== Plasma lipid profiles of people with Alport syndrome, diabetic kidney disease and healthy controls ==

Alport syndrome is an inherited kidney disease caused by mutations in COL4A3, COL4A4 or COL4A5, the genes for the type IV collagen chains of the glomerular basement membrane, and it leads to progressive podocyte injury. Plasma from patients with the autosomal dominant or X-linked form was compared with plasma from patients with biopsy-proven diabetic kidney disease and from healthy volunteers. Lipids were extracted with a methanol/MTBE/chloroform mixture and measured by reversed-phase LC-MS in positive ion mode.

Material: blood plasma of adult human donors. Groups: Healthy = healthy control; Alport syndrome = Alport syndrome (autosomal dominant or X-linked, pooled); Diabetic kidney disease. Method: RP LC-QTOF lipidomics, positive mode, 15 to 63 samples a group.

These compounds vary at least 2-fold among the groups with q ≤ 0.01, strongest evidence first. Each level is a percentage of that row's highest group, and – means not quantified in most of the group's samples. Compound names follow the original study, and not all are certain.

{"compound": "TG 18:1_16:0_20:2", "Healthy": 44, "Alport syndrome": 100, "Diabetic kidney disease": 92}
{"compound": "TG 18:1_18:1_18:1", "Healthy": 46, "Alport syndrome": 100, "Diabetic kidney disease": 97}
{"compound": "TG 18:0_18:1_18:2", "Healthy": 46, "Alport syndrome": 100, "Diabetic kidney disease": 94}
{"compound": "TG 16:0_16:0_17:1", "Healthy": 48, "Alport syndrome": 100, "Diabetic kidney disease": 100}
{"compound": "TG 16:0_17:0_16:1", "Healthy": 48, "Alport syndrome": 100, "Diabetic kidney disease": 98}
{"compound": "TG 15:0_16:0_18:1", "Healthy": 49, "Alport syndrome": 100, "Diabetic kidney disease": 100}
{"compound": "TG 18:2_16:0_20:1", "Healthy": 47, "Alport syndrome": 100, "Diabetic kidney disease": 92}
{"compound": "PC O-36:6", "Healthy": 100, "Alport syndrome": 99, "Diabetic kidney disease": 47}
{"compound": "PC 18:0_18:4", "Healthy": 100, "Alport syndrome": 100, "Diabetic kidney disease": 45}
{"compound": "PC 18:2_18:2", "Healthy": 100, "Alport syndrome": 99, "Diabetic kidney disease": 45}
{"compound": "PC 14:0_18:2", "Healthy": 100, "Alport syndrome": 85, "Diabetic kidney disease": 46}
{"compound": "PC 17:0_20:6", "Healthy": 95, "Alport syndrome": 100, "Diabetic kidney disease": 43}
{"compound": "PC 16:0_14:0", "Healthy": 100, "Alport syndrome": 89, "Diabetic kidney disease": 43}

Many triglycerides with differing acyl chains are at about half their peak level in healthy plasma and are similarly high in both kidney disease groups. A set of diacyl and ether-linked phosphatidylcholines is at roughly half its peak level in diabetic kidney disease plasma but not in Alport syndrome. The diabetic group may differ in diet, medication (including lipid-lowering drugs) and glycaemic state, not only kidney disease, and acyl-chain assignments from accurate mass are tentative.